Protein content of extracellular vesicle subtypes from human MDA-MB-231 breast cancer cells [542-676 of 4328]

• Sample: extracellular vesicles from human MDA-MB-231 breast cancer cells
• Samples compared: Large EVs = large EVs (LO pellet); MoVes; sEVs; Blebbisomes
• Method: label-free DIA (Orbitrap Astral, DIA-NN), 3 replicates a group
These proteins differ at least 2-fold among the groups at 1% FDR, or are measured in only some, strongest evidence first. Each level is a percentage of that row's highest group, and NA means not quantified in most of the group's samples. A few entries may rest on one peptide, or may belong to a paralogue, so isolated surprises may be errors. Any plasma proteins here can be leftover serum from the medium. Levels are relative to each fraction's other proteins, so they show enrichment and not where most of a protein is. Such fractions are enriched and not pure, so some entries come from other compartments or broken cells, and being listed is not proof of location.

Histone H1.2 (H1-2) [P16403]: Large EVs = NA, MoVes = 1, sEVs = 100, Blebbisomes = 3; Dolichol-phosphate mannosyltransferase subunit 3 (DPM3) [Q9P2X0]: Large EVs = 99, MoVes = 96, sEVs = 6, Blebbisomes = 100; 3-ketoacyl-CoA thiolase, mitochondrial (ACAA2) [P42765]: Large EVs = 32, MoVes = 100, sEVs = 5, Blebbisomes = 26; LEM domain-containing protein 2 (LEMD2) [Q8NC56]: Large EVs = 74, MoVes = 100, sEVs = 7, Blebbisomes = 75; Sideroflexin-4 (SFXN4) [Q6P4A7]: Large EVs = 25, MoVes = 85, sEVs = 5, Blebbisomes = 100; Prostaglandin E synthase 2 (PTGES2) [Q9H7Z7]: Large EVs = 15, MoVes = 100, sEVs = 7, Blebbisomes = 72; Tryptophan--tRNA ligase, mitochondrial (WARS2) [Q9UGM6]: Large EVs = 12, MoVes = 100, sEVs = 4, Blebbisomes = 53; Follistatin (FST) [P19883]: Large EVs = 100, MoVes = 5, sEVs = 9, Blebbisomes = 4; Tyrosine--tRNA ligase, mitochondrial (YARS2) [Q9Y2Z4]: Large EVs = 21, MoVes = 100, sEVs = 7, Blebbisomes = 54; EGF domain-specific O-linked N-acetylglucosamine transferase (EOGT) [Q5NDL2]: Large EVs = 48, MoVes = 100, sEVs = 5, Blebbisomes = 41; Serine/arginine-rich splicing factor 7 (SRSF7) [Q16629]: Large EVs = 20, MoVes = 8, sEVs = 100, Blebbisomes = 29; Hepatoma-derived growth factor-related protein 3 (HDGFL3) [Q9Y3E1]: Large EVs = 100, MoVes = 2, sEVs = 49, Blebbisomes = 14; 5-cytosine rRNA methyltransferase NSUN4 (NSUN4) [Q96CB9]: Large EVs = 32, MoVes = 100, sEVs = 3, Blebbisomes = 59; Lysyl oxidase homolog 4 (LOXL4) [Q96JB6]: Large EVs = 22, MoVes = 15, sEVs = 100, Blebbisomes = 5; Matrilin-2 (MATN2) [O00339]: Large EVs = 10, MoVes = 5, sEVs = 100, Blebbisomes = 4; Synaptojanin-2-binding protein (SYNJ2BP) [P57105]: Large EVs = 28, MoVes = 62, sEVs = 3, Blebbisomes = 100; Thrombospondin-1 (THBS1) [P07996]: Large EVs = 41, MoVes = 9, sEVs = 100, Blebbisomes = 9; Phospholipid transfer protein (PLTP) [P55058]: Large EVs = 100, MoVes = 8, sEVs = 47, Blebbisomes = 6; Stromal cell-derived factor 2 (SDF2) [Q99470]: Large EVs = 50, MoVes = 100, sEVs = 2, Blebbisomes = 55; DnaJ homolog subfamily B member 11 (DNAJB11) [Q9UBS4]: Large EVs = 74, MoVes = 100, sEVs = 8, Blebbisomes = 47; Lysocardiolipin acyltransferase 1 (LCLAT1) [Q6UWP7]: Large EVs = 100, MoVes = 98, sEVs = 7, Blebbisomes = 97; Palmitoyl-protein thioesterase ABHD10, mitochondrial (ABHD10) [Q9NUJ1]: Large EVs = 13, MoVes = 100, sEVs = 6, Blebbisomes = 55; Peroxiredoxin-like 2A (PRXL2A) [Q9BRX8]: Large EVs = 54, MoVes = 100, sEVs = 7, Blebbisomes = 64.
Pyrroline-5-carboxylate reductase 1, mitochondrial (PYCR1) [P32322]: Large EVs = 13, MoVes = 100, sEVs = 4, Blebbisomes = 42; Dehydrogenase/reductase SDR family member 7 (DHRS7) [Q9Y394]: Large EVs = 70, MoVes = 100, sEVs = 7, Blebbisomes = 69; Limb region 1 protein homolog (LMBR1) [Q8WVP7]: Large EVs = 53, MoVes = 100, sEVs = 4, Blebbisomes = 68; Thioredoxin-related transmembrane protein 2 (TMX2) [Q9Y320]: Large EVs = 100, MoVes = 46, sEVs = 6, Blebbisomes = 74; Hydroxysteroid dehydrogenase-like protein 2 (HSDL2) [Q6YN16]: Large EVs = 8, MoVes = 100, sEVs = 10, Blebbisomes = 59; Multivesicular body subunit 12A (MVB12A) [Q96EY5]: Large EVs = 12, MoVes = 7, sEVs = 100, Blebbisomes = 8; Lumican (LUM) [P51884]: Large EVs = 100, MoVes = 5, sEVs = 88, Blebbisomes = 3; Pentraxin-related protein PTX3 (PTX3) [P26022]: Large EVs = 15, MoVes = 9, sEVs = 100, Blebbisomes = 7; Cadherin-1 (CDH1) [P12830]: Large EVs = 100, MoVes = 22, sEVs = 19, Blebbisomes = 3; Methylmalonate-semialdehyde/malonate-semialdehyde dehydrogenase [acylating], mitochondrial (ALDH6A1) [Q02252]: Large EVs = 6, MoVes = 100, sEVs = 10, Blebbisomes = 38; Syntenin-2 (SDCBP2) [Q9H190]: Large EVs = 14, MoVes = 3, sEVs = 100, Blebbisomes = 7; VIP36-like protein (LMAN2L) [Q9H0V9]: Large EVs = 70, MoVes = 100, sEVs = 8, Blebbisomes = 49; Adenylate kinase 4, mitochondrial (AK4) [P27144]: Large EVs = 9, MoVes = 100, sEVs = 14, Blebbisomes = 55; Transmembrane protein 256 (TMEM256) [Q8N2U0]: Large EVs = 22, MoVes = 100, sEVs = 2, Blebbisomes = 80; GrpE protein homolog 2, mitochondrial (GRPEL2) [Q8TAA5]: Large EVs = 38, MoVes = 100, sEVs = 3, Blebbisomes = 37; Citron Rho-interacting kinase (CIT) [O14578]: Large EVs = 30, MoVes = 53, sEVs = 10, Blebbisomes = 100; Methylmalonyl-CoA mutase, mitochondrial (MMUT) [P22033]: Large EVs = 22, MoVes = 100, sEVs = 6, Blebbisomes = 47; Protein NipSnap homolog 3A (NIPSNAP3A) [Q9UFN0]: Large EVs = 22, MoVes = 100, sEVs = 2, Blebbisomes = 51; Collagen alpha-2(IV) chain (COL4A2) [P08572]: Large EVs = 100, MoVes = 16, sEVs = 75, Blebbisomes = 8; Secretory carrier-associated membrane protein 3 (SCAMP3) [O14828]: Large EVs = 34, MoVes = 7, sEVs = 100, Blebbisomes = 38; Noggin (NOG) [Q13253]: Large EVs = 23, MoVes = 4, sEVs = 100, Blebbisomes = 5; von Willebrand factor A domain-containing protein 8 (VWA8) [A3KMH1]: Large EVs = 100, MoVes = 57, sEVs = 3, Blebbisomes = 30; 2-amino-3-ketobutyrate coenzyme A ligase, mitochondrial (GCAT) [O75600]: Large EVs = 100, MoVes = 33, sEVs = 7, Blebbisomes = 3.
COX assembly mitochondrial protein 2 homolog (CMC2) [Q9NRP2]: Large EVs = 24, MoVes = 100, sEVs = 4, Blebbisomes = 37; ATP synthase mitochondrial F1 complex assembly factor 1 (ATPAF1) [Q5TC12]: Large EVs = 23, MoVes = 100, sEVs = 3, Blebbisomes = 49; Ubiquinone biosynthesis O-methyltransferase, mitochondrial (COQ3) [Q9NZJ6]: Large EVs = 33, MoVes = 100, sEVs = 2, Blebbisomes = 42; StAR-related lipid transfer protein 7, mitochondrial (STARD7) [Q9NQZ5]: Large EVs = 72, MoVes = 100, sEVs = 5, Blebbisomes = 29; Transmembrane protein 41B (TMEM41B) [Q5BJD5]: Large EVs = 57, MoVes = 100, sEVs = 3, Blebbisomes = 49; Regulator of microtubule dynamics protein 1 (RMDN1) [Q96DB5]: Large EVs = 22, MoVes = 100, sEVs = 5, Blebbisomes = 57; UDP-glucose:glycoprotein glucosyltransferase 1 (UGGT1) [Q9NYU2]: Large EVs = 87, MoVes = 100, sEVs = 10, Blebbisomes = 45; Nucleolin (NCL) [P19338]: Large EVs = 55, MoVes = 10, sEVs = 100, Blebbisomes = 32; S-methyl-5'-thioadenosine phosphorylase (MTAP) [Q13126]: Large EVs = 100, MoVes = 35, sEVs = 78, Blebbisomes = 5; Glypican-6 (GPC6) [Q9Y625]: Large EVs = 100, MoVes = 7, sEVs = 42, Blebbisomes = 6; Inactive C-alpha-formylglycine-generating enzyme 2 (SUMF2) [Q8NBJ7]: Large EVs = 52, MoVes = 100, sEVs = 4, Blebbisomes = 58; Alpha-1,3/1,6-mannosyltransferase ALG2 (ALG2) [Q9H553]: Large EVs = 45, MoVes = 100, sEVs = 8, Blebbisomes = 76; Signal peptidase complex catalytic subunit SEC11C (SEC11C) [Q9BY50]: Large EVs = 51, MoVes = 100, sEVs = 1, Blebbisomes = 21; CDP-diacylglycerol--inositol 3-phosphatidyltransferase (CDIPT) [O14735]: Large EVs = 100, MoVes = 72, sEVs = 6, Blebbisomes = 61; Isoleucine--tRNA ligase, mitochondrial (IARS2) [Q9NSE4]: Large EVs = 15, MoVes = 100, sEVs = 8, Blebbisomes = 46; Electron transfer flavoprotein subunit alpha, mitochondrial (ETFA) [P13804]: Large EVs = 15, MoVes = 100, sEVs = 5, Blebbisomes = 28; RWD domain-containing protein 1 (RWDD1) [Q9H446]: Large EVs = 100, MoVes = 16, sEVs = 5, Blebbisomes = 16; Dolichyl-phosphate beta-glucosyltransferase (ALG5) [Q9Y673]: Large EVs = 71, MoVes = 70, sEVs = 9, Blebbisomes = 100; Acetyl-CoA acetyltransferase, mitochondrial (ACAT1) [P24752]: Large EVs = 14, MoVes = 100, sEVs = 7, Blebbisomes = 57; Acidic leucine-rich nuclear phosphoprotein 32 family member E (ANP32E) [Q9BTT0]: Large EVs = 100, MoVes = 7, sEVs = 31, Blebbisomes = 11; Transmembrane emp24 domain-containing protein 1 (TMED1) [Q13445]: Large EVs = 60, MoVes = 100, sEVs = 10, Blebbisomes = 44; Heparan sulfate 2-O-sulfotransferase 1 (HS2ST1) [Q7LGA3]: Large EVs = 55, MoVes = 100, sEVs = 9, Blebbisomes = 29; Sterol O-acyltransferase 1 (SOAT1) [P35610]: Large EVs = 80, MoVes = 100, sEVs = 4, Blebbisomes = 67.
Large ribosomal subunit protein mL48 (MRPL48) [Q96GC5]: Large EVs = 15, MoVes = 100, sEVs = 4, Blebbisomes = 45; Mannose-P-dolichol utilization defect 1 protein (MPDU1) [O75352]: Large EVs = 100, MoVes = 86, sEVs = 4, Blebbisomes = 52; Mammalian ependymin-related protein 1 (EPDR1) [Q9UM22]: Large EVs = 100, MoVes = 31, sEVs = 9, Blebbisomes = 38; Electron transfer flavoprotein subunit beta (ETFB) [P38117]: Large EVs = 12, MoVes = 100, sEVs = 10, Blebbisomes = 42; NADH dehydrogenase [ubiquinone] 1 alpha subcomplex subunit 6 (NDUFA6) [P56556]: Large EVs = 17, MoVes = 100, sEVs = 3, Blebbisomes = 65; Ceramide synthase 6 (CERS6) [Q6ZMG9]: Large EVs = 46, MoVes = 100, sEVs = 3, Blebbisomes = 54; Elongation factor Ts, mitochondrial (TSFM) [P43897]: Large EVs = 15, MoVes = 100, sEVs = 6, Blebbisomes = 44; ATP synthase mitochondrial F1 complex assembly factor 2 (ATPAF2) [Q8N5M1]: Large EVs = 59, MoVes = 100, sEVs = 6, Blebbisomes = 41; Lactadherin (MFGE8) [Q08431]: Large EVs = 79, MoVes = 16, sEVs = 100, Blebbisomes = 11; Transforming growth factor-beta-induced protein ig-h3 (TGFBI) [Q15582]: Large EVs = 37, MoVes = 11, sEVs = 100, Blebbisomes = 7; WD repeat-containing protein 7 (WDR7) [Q9Y4E6]: Large EVs = 100, MoVes = 5, sEVs = 10, Blebbisomes = 4; Antigen peptide transporter 2 (TAP2) [Q03519]: Large EVs = 51, MoVes = 67, sEVs = 5, Blebbisomes = 100; Acyl-coenzyme A thioesterase 13 (ACOT13) [Q9NPJ3]: Large EVs = 24, MoVes = 100, sEVs = 5, Blebbisomes = 57; NADH-cytochrome b5 reductase 3 (CYB5R3) [P00387]: Large EVs = 51, MoVes = 81, sEVs = 11, Blebbisomes = 100; Calcium uptake protein 1, mitochondrial (MICU1) [Q9BPX6]: Large EVs = 30, MoVes = 100, sEVs = 4, Blebbisomes = 55; Presequence protease, mitochondrial (PITRM1) [Q5JRX3]: Large EVs = 28, MoVes = 100, sEVs = 9, Blebbisomes = 43; Serine palmitoyltransferase 2 (SPTLC2) [O15270]: Large EVs = 85, MoVes = 100, sEVs = 9, Blebbisomes = 60; DnaJ homolog subfamily C member 3 (DNAJC3) [Q13217]: Large EVs = 72, MoVes = 100, sEVs = 8, Blebbisomes = 53; Probable N-acetyltransferase 14 (NAT14) [Q8WUY8]: Large EVs = 43, MoVes = 100, sEVs = 5, Blebbisomes = 83; Clusterin (CLU) [P10909]: Large EVs = 24, MoVes = 8, sEVs = 100, Blebbisomes = 15; Prolyl 4-hydroxylase subunit alpha-1 (P4HA1) [P13674]: Large EVs = 62, MoVes = 100, sEVs = 11, Blebbisomes = 44; Pterin-4-alpha-carbinolamine dehydratase 2 (PCBD2) [Q9H0N5]: Large EVs = 37, MoVes = 100, sEVs = 3, Blebbisomes = 56; Transmembrane protein 120A (TMEM120A) [Q9BXJ8]: Large EVs = 93, MoVes = 100, sEVs = 4, Blebbisomes = 62.
Nuclear pore membrane glycoprotein 210 (NUP210) [Q8TEM1]: Large EVs = 58, MoVes = 100, sEVs = 6, Blebbisomes = 44; Mitochondrial inner membrane m-AAA protease component paraplegin (SPG7) [Q9UQ90]: Large EVs = 45, MoVes = 100, sEVs = 5, Blebbisomes = 58; Multifunctional procollagen lysine hydroxylase and glycosyltransferase LH3 (PLOD3) [O60568]: Large EVs = 59, MoVes = 100, sEVs = 11, Blebbisomes = 41; Structural maintenance of chromosomes protein 4 (SMC4) [Q9NTJ3]: Large EVs = 11, MoVes = 48, sEVs = 100, Blebbisomes = 76; CAAX prenyl protease 2 (RCE1) [Q9Y256]: Large EVs = 61, MoVes = 100, sEVs = 4, Blebbisomes = 47; NADH dehydrogenase [ubiquinone] 1 alpha subcomplex subunit 12 (NDUFA12) [Q9UI09]: Large EVs = 40, MoVes = 100, sEVs = 3, Blebbisomes = 67; Mitochondrial import inner membrane translocase subunit TIM16 (PAM16) [Q9Y3D7]: Large EVs = 46, MoVes = 100, sEVs = 3, Blebbisomes = 67; Alpha-mannosidase 2 (MAN2A1) [Q16706]: Large EVs = 45, MoVes = 100, sEVs = 10, Blebbisomes = 22; Large ribosomal subunit protein mL64 (GADD45GIP1) [Q8TAE8]: Large EVs = 7, MoVes = 100, sEVs = NA, Blebbisomes = 64; Ribosome-recycling factor, mitochondrial (MRRF) [Q96E11]: Large EVs = 34, MoVes = 100, sEVs = 3, Blebbisomes = 56; NADH-ubiquinone oxidoreductase chain 1 (MT-ND1) [P03886]: Large EVs = 100, MoVes = 29, sEVs = 2, Blebbisomes = 22; Large ribosomal subunit protein uL16m (MRPL16) [Q9NX20]: Large EVs = 19, MoVes = 100, sEVs = 2, Blebbisomes = 47; Fermitin family homolog 3 (FERMT3) [Q86UX7]: Large EVs = NA, MoVes = 22, sEVs = 100, Blebbisomes = 6; Syndecan-4 (SDC4) [P31431]: Large EVs = 26, MoVes = 6, sEVs = 100, Blebbisomes = 11; Methylsterol monooxygenase 1 (MSMO1) [Q15800]: Large EVs = 94, MoVes = 100, sEVs = 5, Blebbisomes = 62; FAD-dependent oxidoreductase domain-containing protein 1 (FOXRED1) [Q96CU9]: Large EVs = 16, MoVes = 100, sEVs = 6, Blebbisomes = 86; Ubiquinone biosynthesis protein COQ9, mitochondrial (COQ9) [O75208]: Large EVs = 43, MoVes = 100, sEVs = 4, Blebbisomes = 41; Growth arrest-specific protein 6 (GAS6) [Q14393]: Large EVs = 100, MoVes = 9, sEVs = 13, Blebbisomes = 16; Transmembrane emp24 domain-containing protein 10 (TMED10) [P49755]: Large EVs = 80, MoVes = 100, sEVs = 13, Blebbisomes = 49; Mitochondrial inner membrane protein OXA1L (OXA1L) [Q15070]: Large EVs = 26, MoVes = 100, sEVs = 4, Blebbisomes = 97; Derlin-1 (DERL1) [Q9BUN8]: Large EVs = 100, MoVes = 96, sEVs = 7, Blebbisomes = 51; High mobility group protein B1 (HMGB1) [P09429]: Large EVs = 51, MoVes = 9, sEVs = 100, Blebbisomes = 29; NADH-cytochrome b5 reductase 1 (CYB5R1) [Q9UHQ9]: Large EVs = 51, MoVes = 39, sEVs = 7, Blebbisomes = 100.
Ferrochelatase, mitochondrial (FECH) [P22830]: Large EVs = 23, MoVes = 100, sEVs = 7, Blebbisomes = 38; Etoposide-induced protein 2.4 homolog (EI24) [O14681]: Large EVs = 100, MoVes = 65, sEVs = 8, Blebbisomes = 56; Peroxidasin homolog (PXDN) [Q92626]: Large EVs = 11, MoVes = 23, sEVs = 100, Blebbisomes = 7; Diablo IAP-binding mitochondrial protein (DIABLO) [Q9NR28]: Large EVs = 22, MoVes = 100, sEVs = 6, Blebbisomes = 55; ADP-ribose glycohydrolase MACROD1 (MACROD1) [Q9BQ69]: Large EVs = 7, MoVes = 100, sEVs = 15, Blebbisomes = 43; ER degradation-enhancing alpha-mannosidase-like protein 3 (EDEM3) [Q9BZQ6]: Large EVs = 55, MoVes = 100, sEVs = 8, Blebbisomes = 35; Large ribosomal subunit protein uL13m (MRPL13) [Q9BYD1]: Large EVs = 16, MoVes = 100, sEVs = 5, Blebbisomes = 64; Acyl-coenzyme A thioesterase 1 (ACOT1) [Q86TX2]: Large EVs = 19, MoVes = 100, sEVs = 12, Blebbisomes = 44; Endoplasmic reticulum resident protein 44 (ERP44) [Q9BS26]: Large EVs = 69, MoVes = 100, sEVs = 13, Blebbisomes = 45; Eukaryotic translation initiation factor 3 subunit J (EIF3J) [O75822]: Large EVs = 100, MoVes = 9, sEVs = 8, Blebbisomes = 13; Aspartate--tRNA ligase, mitochondrial (DARS2) [Q6PI48]: Large EVs = 11, MoVes = 100, sEVs = 8, Blebbisomes = 49; Glutathione peroxidase 1 (GPX1) [P07203]: Large EVs = 7, MoVes = 100, sEVs = 22, Blebbisomes = 37; Beta-2-microglobulin (B2M) [P61769]: Large EVs = 100, MoVes = 54, sEVs = 8, Blebbisomes = 60; Threonine--tRNA ligase, mitochondrial (TARS2) [Q9BW92]: Large EVs = 44, MoVes = 100, sEVs = 11, Blebbisomes = 41; Transport and Golgi organization protein 1 homolog (MIA3) [Q5JRA6]: Large EVs = 100, MoVes = 79, sEVs = 7, Blebbisomes = 45; Voltage-gated monoatomic cation channel TMEM109 (TMEM109) [Q9BVC6]: Large EVs = 62, MoVes = 100, sEVs = 12, Blebbisomes = 60; Xyloside xylosyltransferase 1 (XXYLT1) [Q8NBI6]: Large EVs = 73, MoVes = 100, sEVs = 9, Blebbisomes = 38; Isocitrate dehydrogenase [NAD] subunit gamma, mitochondrial (IDH3G) [P51553]: Large EVs = 95, MoVes = 100, sEVs = 6, Blebbisomes = 32; Ubiquitin-conjugating enzyme E2 R2 (UBE2R2) [Q712K3]: Large EVs = 100, MoVes = 7, sEVs = 8, Blebbisomes = 8; Estradiol 17-beta-dehydrogenase 11 (HSD17B11) [Q8NBQ5]: Large EVs = 55, MoVes = 100, sEVs = 11, Blebbisomes = 77.